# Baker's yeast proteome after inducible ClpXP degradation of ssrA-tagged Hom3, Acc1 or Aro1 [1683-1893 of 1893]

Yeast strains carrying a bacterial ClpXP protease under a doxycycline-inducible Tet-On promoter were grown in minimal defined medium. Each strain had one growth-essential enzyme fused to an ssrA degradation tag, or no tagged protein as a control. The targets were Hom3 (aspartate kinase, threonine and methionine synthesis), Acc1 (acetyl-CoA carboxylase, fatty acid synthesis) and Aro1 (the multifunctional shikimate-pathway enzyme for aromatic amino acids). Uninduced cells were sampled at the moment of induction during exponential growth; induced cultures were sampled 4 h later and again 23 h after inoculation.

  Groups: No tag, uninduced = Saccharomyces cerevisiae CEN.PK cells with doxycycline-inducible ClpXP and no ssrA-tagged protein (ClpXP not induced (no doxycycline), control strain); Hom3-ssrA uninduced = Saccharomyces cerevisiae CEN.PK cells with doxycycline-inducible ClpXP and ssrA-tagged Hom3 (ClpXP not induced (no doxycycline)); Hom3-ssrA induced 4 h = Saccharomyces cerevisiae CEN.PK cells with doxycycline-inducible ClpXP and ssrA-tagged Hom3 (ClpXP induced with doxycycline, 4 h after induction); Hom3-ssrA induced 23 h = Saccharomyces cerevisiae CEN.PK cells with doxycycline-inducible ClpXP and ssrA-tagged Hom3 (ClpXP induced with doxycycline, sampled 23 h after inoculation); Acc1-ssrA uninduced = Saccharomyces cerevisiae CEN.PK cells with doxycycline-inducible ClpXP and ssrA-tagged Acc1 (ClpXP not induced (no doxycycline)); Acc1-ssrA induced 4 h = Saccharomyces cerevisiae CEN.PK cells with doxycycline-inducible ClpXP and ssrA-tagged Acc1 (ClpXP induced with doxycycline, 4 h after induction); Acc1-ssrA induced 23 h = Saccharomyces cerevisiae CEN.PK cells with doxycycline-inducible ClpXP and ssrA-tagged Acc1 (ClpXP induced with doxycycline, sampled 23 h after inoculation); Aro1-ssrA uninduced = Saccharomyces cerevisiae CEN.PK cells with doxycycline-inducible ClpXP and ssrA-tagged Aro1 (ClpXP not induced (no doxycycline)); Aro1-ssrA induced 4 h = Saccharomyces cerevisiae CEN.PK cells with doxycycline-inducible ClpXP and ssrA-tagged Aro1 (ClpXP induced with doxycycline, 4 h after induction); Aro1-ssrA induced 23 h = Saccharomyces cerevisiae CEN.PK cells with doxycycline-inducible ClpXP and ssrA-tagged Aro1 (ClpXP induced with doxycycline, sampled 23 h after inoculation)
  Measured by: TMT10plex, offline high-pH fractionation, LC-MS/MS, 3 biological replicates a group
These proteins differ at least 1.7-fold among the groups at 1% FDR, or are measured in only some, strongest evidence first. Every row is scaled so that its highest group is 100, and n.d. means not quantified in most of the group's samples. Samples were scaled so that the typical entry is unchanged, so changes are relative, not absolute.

gene,protein name,"No tag, uninduced",Hom3-ssrA uninduced,Hom3-ssrA induced 4 h,Hom3-ssrA induced 23 h,Acc1-ssrA uninduced,Acc1-ssrA induced 4 h,Acc1-ssrA induced 23 h,Aro1-ssrA uninduced,Aro1-ssrA induced 4 h,Aro1-ssrA induced 23 h
KRE33,RNA cytidine acetyltransferase,87,80,48,36,100,51,50,99,49,47
SPP1,COMPASS component SPP1,67,58,92,94,58,100,100,55,90,58
YME1,Mitochondrial inner membrane i-AAA protease supercomplex subunit YME1,47,42,50,100,51,44,59,49,45,98
ERG6,Sterol 24-C-methyltransferase ERG6,78,57,46,54,79,48,100,74,43,64
RPS30A,Small ribosomal subunit protein eS30A,44,47,67,52,35,53,46,47,62,100
ECM5,Protein ECM5,58,62,79,95,51,98,79,51,100,94
NOP2,25S rRNA (cytosine(2870)-C(5))-methyltransferase,69,56,100,84,63,99,98,58,91,88
RFX1,RFX-like DNA-binding protein RFX1,41,40,67,100,38,73,83,35,82,93
VPS54,Vacuolar protein sorting-associated protein 54,60,65,92,94,53,91,97,61,100,92
MOT3,Transcriptional activator/repressor MOT3,59,54,87,100,47,85,95,54,99,82
PNG1,Peptide-N(4)-(N-acetyl-beta-glucosaminyl)asparagine amidase,83,88,68,53,100,71,66,99,57,52
AFG1,Protein AFG1,100,96,60,44,90,74,62,100,61,58
SWA2,Auxilin-like clathrin uncoating factor SWA2,47,50,56,91,48,63,81,50,48,100
SEC39,Protein transport protein SEC39,59,70,83,64,55,93,100,65,98,73
ERG12,Mevalonate kinase,50,43,53,62,42,73,100,44,60,96
VPS45,Vacuolar protein sorting-associated protein 45,74,79,57,52,100,66,83,93,54,70
RIM2,Mitochondrial pyrimidine nucleotide transporter RIM2,90,95,71,55,97,66,72,100,71,59
QRI1,UDP-N-acetylglucosamine pyrophosphorylase,87,85,55,63,89,66,69,88,63,100
MRPL3,Large ribosomal subunit protein mL44,100,59,52,66,98,41,57,76,38,47
ERP1,Protein ERP1,87,100,92,53,83,96,72,82,88,47
CDC45,Cell division control protein 45,76,68,90,66,63,100,85,72,95,57
ROY1,Non-SCF-type F-box protein ROY1,58,62,72,53,58,100,61,55,75,49
APL1,AP-2 complex subunit beta,52,52,70,93,52,70,83,51,100,80
RTC1,Restriction of telomere capping protein 1,56,64,83,100,57,88,81,53,90,66
BET4,Geranylgeranyl transferase type-2 subunit alpha,92,97,67,45,95,87,76,100,73,53
IRR1,Cohesin subunit SCC3,44,50,76,100,42,74,86,41,85,65
TAF7,Transcription initiation factor TFIID subunit 7,59,66,100,87,51,93,56,46,92,42
CDC48,Cell division control protein 48,89,76,42,41,94,42,100,94,42,54
OXA1,Mitochondrial inner membrane protein OXA1,88,100,75,47,93,88,70,89,73,68
DHR2,Probable ATP-dependent RNA helicase DHR2,53,57,87,100,53,78,99,56,81,61
SET3,SET domain-containing protein 3,55,54,70,82,50,74,100,53,75,75
MRP7,Large ribosomal subunit protein bL27m,95,86,55,62,100,59,56,100,68,66
ROT2,Glucosidase 2 subunit alpha,38,38,51,100,40,36,42,41,37,53
EHT1,Medium-chain fatty acid ethyl ester synthase/esterase 2,77,84,58,55,97,48,58,100,53,71
STE5,Protein STE5,74,84,72,74,80,100,60,72,95,45
NUP170,Nucleoporin NUP170,86,99,72,52,100,72,67,96,73,74
SEC65,Signal recognition particle subunit SEC65,54,55,83,98,51,69,100,51,72,80
SHP1,UBX domain-containing protein 1,94,84,81,59,100,84,81,92,54,44
CYT2,Holocytochrome-c1 synthase,86,61,50,42,82,59,40,100,57,50
CFT1,Protein CFT1,100,95,71,49,88,71,56,93,70,47
SRP1,Importin subunit alpha,56,56,100,78,53,86,83,55,91,81
YLR225C,Uncharacterized SVF1-like protein YLR225C,46,51,44,43,50,45,100,53,45,55
HSE1,Class E vacuolar protein-sorting machinery protein HSE1,67,63,72,82,63,88,88,57,84,100
SYO1,Synchronized import protein 1,80,100,94,46,89,93,68,81,92,60
HXT4,Low-affinity glucose transporter HXT4,72,66,46,65,65,49,100,76,44,44
ERJ5,ER-localized J domain-containing protein 5,51,55,87,70,51,88,92,45,100,91
TRM2,tRNA (uracil(54)-C(5))-methyltransferase,44,48,61,84,50,44,58,51,45,100
SPC3,Signal peptidase complex subunit 3,81,100,73,39,82,80,58,80,78,42
GLY1,Low specificity L-threonine aldolase,56,51,77,100,54,53,43,57,55,53
CUS1,Cold sensitive U2 snRNA suppressor 1,81,96,92,50,74,100,87,86,96,54
LIA1,Deoxyhypusine hydroxylase,89,87,100,86,80,80,53,71,69,55
POA1,ADP-ribose 1''-phosphate phosphatase,79,100,85,54,77,70,63,88,65,55
YLR108C,BTB/POZ domain-containing protein YLR108C,95,94,77,50,100,82,70,83,82,49
UAF30,Upstream activation factor subunit UAF30,65,57,80,100,56,89,99,64,83,82
SWH1,Oxysterol-binding protein homolog 1,91,91,58,55,100,63,42,92,59,62
RAD30,DNA polymerase eta,67,70,79,45,62,100,83,60,98,56
MET1,Uroporphyrinogen-III C-methyltransferase,75,66,58,48,100,53,44,95,66,55
IES1,Ino eighty subunit 1,82,88,54,68,97,54,68,100,49,48
RUP1,UBA domain-containing protein RUP1,61,63,85,96,56,87,100,61,77,95
SPO7,Sporulation-specific protein SPO7,62,80,72,47,76,98,100,65,85,64
GET1,Golgi to ER traffic protein 1,84,87,57,68,87,61,52,82,64,100
ASE1,Anaphase spindle elongation protein,59,57,71,85,58,84,100,59,93,92
YET1,Endoplasmic reticulum transmembrane protein 1,52,54,67,96,55,62,100,54,68,96
MNN9,Mannan polymerase complexes subunit MNN9,93,90,100,50,86,96,68,88,92,48
PGK1,Phosphoglycerate kinase,81,80,81,43,86,100,88,81,76,87
UTP23,rRNA-processing protein UTP23,62,59,100,95,63,85,61,55,88,69
SEC6,Exocyst complex component SEC6,56,59,75,87,65,100,81,57,79,69
CUL3,Cullin-3,51,57,72,100,52,82,78,54,80,90
THI6,Thiamine biosynthetic bifunctional enzyme,48,52,70,85,57,69,84,49,79,100
SDS22,Protein phosphatase 1 regulatory subunit SDS22,100,97,54,41,93,69,54,97,52,51
ROK1,ATP-dependent RNA helicase ROK1,78,76,100,62,75,87,61,71,89,53
DPH1,2-(3-amino-3-carboxypropyl)histidine synthase subunit 1,92,94,65,58,96,60,44,100,63,61
TIF4632,Eukaryotic initiation factor 4F subunit p130,87,97,79,56,90,71,62,100,69,53
NOP6,Nucleolar protein 6,53,54,96,82,54,100,75,55,92,95
BUD22,Bud site selection protein 22,73,67,88,45,63,100,70,55,93,63
YNR021W,UPF0674 endoplasmic reticulum membrane protein YNR021W,54,54,77,85,39,70,64,48,84,100
PBY1,Probable tubulin--tyrosine ligase PBY1,91,97,84,55,95,96,76,100,77,57
ADE57,"Bifunctional purine biosynthetic protein ADE5,7",71,63,63,63,49,93,100,51,74,97
SRC1,Inner nuclear membrane protein SRC1,51,57,64,95,58,59,100,65,62,96
LDH1,Lipid droplet hydrolase 1,76,90,93,59,76,93,100,77,97,44
RRT14,Regulator of rDNA transcription protein 14,59,62,100,78,58,93,51,52,89,60
COP1,Coatomer subunit alpha,81,100,73,47,86,81,74,82,81,59
RVB2,RuvB-like protein 2,100,86,55,45,97,66,60,88,56,47
YHR127W,Uncharacterized protein YHR127W,50,57,97,100,44,85,84,46,94,86
PHS1,Very-long-chain (3R)-3-hydroxyacyl-CoA dehydratase PHS1,70,69,66,41,52,67,100,63,61,64
RGC1,Regulator of the glycerol channel 1,61,63,97,100,60,90,100,60,92,53
SNQ2,Protein SNQ2,80,88,90,63,82,91,52,83,100,54
APD1,Actin patches distal protein 1,93,81,54,52,100,61,66,90,60,79
SRP102,Signal recognition particle receptor subunit beta,69,58,47,85,59,55,67,55,49,100
IMA1,"Oligo-1,6-glucosidase IMA1",51,53,85,65,53,84,100,60,92,70
PUP2,Proteasome subunit alpha type-5,47,56,59,66,49,55,58,42,50,100
MCM2,DNA replication licensing factor MCM2,95,100,89,67,95,87,64,94,70,53
MKK1,MAP kinase kinase MKK1/SSP32,62,73,61,100,61,71,84,61,62,50
YSC84,Protein YSC84,49,52,68,99,56,66,75,58,67,100
PRP39,Pre-mRNA-processing factor 39,79,84,100,78,78,71,80,78,75,45
YLR419W,Putative ATP-dependent RNA helicase YLR419W,60,53,74,64,59,83,100,61,75,86
RPB8,"DNA-directed RNA polymerases I, II, and III subunit RPABC3",100,81,100,56,60,81,80,64,87,46
SIP3,Membrane-anchored lipid-binding protein SIP3,60,60,72,71,54,93,58,56,100,73
CAF40,Protein CAF40,48,54,75,100,48,71,68,48,71,55
RPN7,26S proteasome regulatory subunit RPN7,95,100,81,57,98,96,76,96,68,64
CBP2,Cytochrome B pre-mRNA-processing protein 2,79,82,62,45,100,64,47,78,68,43
AEP1,"ATPase expression protein 1, mitochondrial",48,54,56,91,48,62,86,47,75,100
HEM2,Delta-aminolevulinic acid dehydratase,100,84,58,54,89,52,52,92,57,63
PPM1,Leucine carboxyl methyltransferase 1,55,57,81,64,48,74,100,56,73,78
MXR1,Peptide methionine sulfoxide reductase,81,100,61,42,80,43,61,90,47,45
YBP2,YAP1-binding protein 2,47,50,64,67,48,77,100,43,71,71
SEC5,Exocyst complex component SEC5,56,57,68,90,48,72,87,46,68,100
TRX3,"Thioredoxin-3, mitochondrial",56,53,59,94,54,54,98,52,55,100
YGL185C,Putative 2-hydroxyacid dehydrogenase YGL185C,64,62,79,100,55,72,100,60,74,92
ECM25,Protein ECM25,51,50,74,85,50,79,63,56,100,75
EBS1,Nonsense-mediated mRNA decay factor EBS1,89,100,86,51,87,90,69,84,84,61
VPS75,Vacuolar protein sorting-associated protein 75,88,100,92,55,85,98,86,89,85,67
CYC8,General transcriptional corepressor CYC8,100,95,55,67,90,53,71,86,58,84
FIG4,Polyphosphoinositide phosphatase,79,100,85,47,74,97,70,80,90,46
PEX13,Peroxisomal membrane protein PEX13,52,56,76,69,56,74,100,52,90,64
DBP9,ATP-dependent RNA helicase DBP9,90,94,92,66,97,100,74,94,90,48
TFB6,General transcription and DNA repair factor IIH subunit TFB6,55,70,65,55,73,90,100,66,69,53
ENT5,Epsin-5,59,65,74,68,60,83,100,54,78,58
VPS1,Vacuolar protein sorting-associated protein 1,94,71,52,65,100,73,98,86,63,90
GRE3,NADPH-dependent aldose reductase GRE3,84,71,70,86,77,73,100,96,57,95
YVC1,Calcium channel YVC1,67,83,56,100,92,49,59,89,65,72
RNR1,Ribonucleoside-diphosphate reductase large chain 1,67,55,89,95,44,96,78,44,100,80
EMC2,ER membrane protein complex subunit 2,51,62,64,81,57,64,100,65,53,70
MAK16,Protein MAK16,68,63,68,63,56,90,67,57,100,63
NPT1,Nicotinate phosphoribosyltransferase,99,100,97,49,97,61,68,99,53,72
RLP24,Ribosome biogenesis protein RLP24,98,100,91,59,94,94,95,99,97,49
RPO41,"DNA-directed RNA polymerase, mitochondrial",100,93,54,72,84,94,75,82,94,71
NTE1,Lysophospholipase NTE1,89,89,78,54,93,70,54,100,77,51
BET3,Trafficking protein particle complex subunit BET3,64,63,82,88,54,68,76,53,83,100
NHA1,Na(+)/H(+) antiporter,54,67,100,80,64,97,78,65,97,74
ATP22,Mitochondrial translation factor ATP22,46,53,91,65,44,79,62,51,100,57
LEU4,2-isopropylmalate synthase,63,61,83,100,71,61,57,66,69,77
UTP15,U3 small nucleolar RNA-associated protein 15,94,97,91,59,89,78,82,100,78,53
EFG1,rRNA-processing protein EFG1,80,88,100,80,82,96,100,79,93,52
PSD2,Phosphatidylserine decarboxylase proenzyme 2,49,55,56,68,53,55,55,55,100,61
CBK1,Serine/threonine-protein kinase CBK1,100,84,79,62,100,79,55,91,76,46
CBT1,Cytochrome b termination protein 1,55,68,79,74,59,92,91,56,100,66
APL4,AP-1 complex subunit gamma-1,92,99,53,100,97,55,68,100,58,52
PRI1,DNA primase small subunit,53,65,74,91,66,66,100,66,65,80
HCA4,ATP-dependent RNA helicase HCA4,93,90,100,69,94,97,73,89,95,55
SCC4,MAU2 chromatid cohesion factor homolog,57,61,77,98,63,77,100,57,89,86
SEG2,Eisosome protein SEG2,57,61,98,100,53,92,57,54,96,69
MHR1,Large ribosomal subunit protein mL67,77,92,97,51,91,100,56,84,99,47
YPP1,Cargo-transport protein YPP1,94,93,71,49,86,95,68,100,66,52
URN1,Pre-mRNA-splicing factor URN1,54,62,71,100,54,73,65,55,79,72
HAL9,Halotolerance protein 9,71,80,86,63,72,100,82,79,97,56
RDS3,Pre-mRNA-splicing factor RDS3,69,67,93,100,56,95,92,63,90,86
SPT15,TATA-box-binding protein,77,84,54,60,100,63,59,91,70,69
SUI3,Eukaryotic translation initiation factor 2 subunit beta,79,74,100,49,70,95,74,72,84,51
EFM1,Protein-lysine N-methyltransferase EFM1,97,97,100,70,97,99,87,97,82,54
SLM2,"Phosphatidylinositol 4,5-bisphosphate-binding protein SLM2",65,44,76,100,52,76,63,53,77,47
SLH1,RQC trigger complex helicase SLH1,46,49,50,92,59,63,75,48,61,100
RPL6A,Large ribosomal subunit protein eL6A,82,82,67,64,100,59,60,94,55,61
ERP3,Protein ERP3,53,53,89,87,45,83,78,50,100,83
RLP7,Ribosome biogenesis protein RLP7,64,66,79,71,56,100,86,58,90,66
URB2,Nucleolar pre-ribosomal-associated protein 2,56,61,76,99,54,80,100,59,72,91
VAM6,Vacuolar morphogenesis protein 6,62,55,81,100,69,82,95,59,74,87
VPS71,Vacuolar protein sorting-associated protein 71,89,71,56,71,100,51,46,73,46,54
HCR1,Eukaryotic translation initiation factor 3 subunit J,99,100,65,61,100,64,74,98,60,55
CRN1,Coronin-like protein,85,88,75,46,100,70,52,92,77,49
TOS1,"Probable circularly permuted 1,3-beta-glucanase TOS1",80,98,64,81,92,54,63,100,61,64
MYO1,Myosin-1,61,63,80,70,54,93,65,58,100,89
PUS7,Multisubstrate pseudouridine synthase 7,87,88,65,51,100,61,52,93,52,49
YIP3,Prenylated Rab acceptor 1,86,89,84,49,83,89,100,83,81,66
SHM1,"Serine hydroxymethyltransferase, mitochondrial",72,80,72,100,84,59,98,82,57,81
UBP3,Ubiquitin carboxyl-terminal hydrolase 3,76,66,56,100,69,57,81,67,69,86
YBR053C,Uncharacterized protein YBR053C,63,100,71,55,73,67,88,86,63,65
YKL091C,CRAL-TRIO domain-containing protein YKL091C,72,63,61,51,69,47,54,75,53,100
SPT5,Transcription elongation factor SPT5,86,86,55,49,100,56,52,93,55,48
YGL159W,Uncharacterized protein YGL159W,56,66,79,88,52,100,93,56,96,93
BOI1,BEM1-interacting protein 1,97,95,62,51,79,95,50,78,100,55
SPO14,Phospholipase D1,53,67,100,72,61,88,70,53,92,65
ILM1,Protein ILM1,68,63,100,94,52,83,72,63,92,90
GPI15,Phosphatidylinositol N-acetylglucosaminyltransferase subunit GPI15,53,62,68,100,63,80,78,67,79,85
RSA4,Ribosome assembly protein 4,71,73,73,74,73,80,52,72,82,100
TYW3,tRNA wybutosine-synthesizing protein 3,97,100,76,59,100,84,65,89,75,56
ARE1,Sterol O-acyltransferase 1,100,88,69,57,87,90,77,84,64,51
CBF5,H/ACA ribonucleoprotein complex subunit CBF5,72,56,91,88,57,92,81,58,100,71
URA4,Dihydroorotase,71,54,76,80,59,83,48,55,73,100
ATP10,Mitochondrial ATPase complex subunit ATP10,85,99,70,70,100,77,57,99,74,49
SSL1,General transcription and DNA repair factor IIH subunit SSL1,93,96,71,58,92,66,56,100,70,59
LEU2,3-isopropylmalate dehydrogenase,55,50,93,85,54,94,86,53,85,100
NUP157,Nucleoporin NUP157,86,87,69,77,100,66,54,92,76,67
PHO87,Inorganic phosphate transporter PHO87,72,73,77,69,81,100,55,73,97,76
MIG2,Regulatory protein MIG2,63,68,57,72,63,100,73,61,82,62
SKI2,Antiviral helicase SKI2,79,79,87,56,76,95,85,76,100,67
PDR1,Transcription factor PDR1,90,89,60,62,95,68,57,100,66,65
SMC6,Structural maintenance of chromosomes protein 6,56,60,89,87,60,85,85,58,100,89
HAL5,Serine/threonine-protein kinase HAL5,57,58,64,91,60,64,100,60,62,68
SGV1,Serine/threonine-protein kinase BUR1,100,80,76,59,76,96,56,73,93,56
MAS1,Mitochondrial-processing peptidase subunit beta,100,58,71,86,95,63,68,90,58,55
ORC1,Origin recognition complex subunit 1,71,79,94,75,67,94,100,79,90,52
HMG2,3-hydroxy-3-methylglutaryl-coenzyme A reductase 2,63,65,72,75,56,100,87,62,93,59
SPT16,FACT complex subunit SPT16,89,93,67,57,100,68,70,99,68,67
MMS1,E3 ubiquitin-protein ligase linker protein MMS1,60,64,87,92,55,100,99,59,94,98
STH1,Nuclear protein STH1/NPS1,87,86,92,56,73,100,78,73,93,58
AIM39,"Altered inheritance of mitochondria protein 39, mitochondrial",53,55,70,77,56,60,93,67,63,100
SEC10,Exocyst complex component SEC10,76,100,81,54,85,93,79,89,85,67
MTC1,Maintenance of telomere capping protein 1,54,55,77,98,100,55,74,91,54,77
ECM1,Shuttling pre-60S factor ECM1,93,91,77,62,97,82,53,100,88,77
TRM13,tRNA:m(4)X modification enzyme TRM13,55,60,79,100,59,68,59,61,67,70
SWC4,SWR1-complex protein 4,82,97,90,73,100,94,94,99,87,58
EOS1,N-glycosylation protein EOS1,80,85,62,67,100,54,68,92,63,74
DJP1,DnaJ-like protein 1,96,93,76,77,100,83,65,97,76,56
TAF12,SAGA complex/transcription factor TFIID complex subunit TAF12,79,69,58,97,90,58,59,88,55,100
IRC5,Uncharacterized ATP-dependent helicase IRC5,60,61,67,100,61,83,62,57,84,62
ENO2,Enolase 2,72,67,92,72,57,100,95,61,80,80
MRP2,Small ribosomal subunit protein uS14m,59,62,67,67,56,100,57,58,72,80
MIS1,"C-1-tetrahydrofolate synthase, mitochondrial",96,95,84,71,99,78,60,100,81,56
RSC1,Chromatin structure-remodeling complex subunit RSC1,85,100,86,56,96,71,82,90,73,72
SHE4,SWI5-dependent HO expression protein 4,57,63,82,76,63,82,100,65,91,98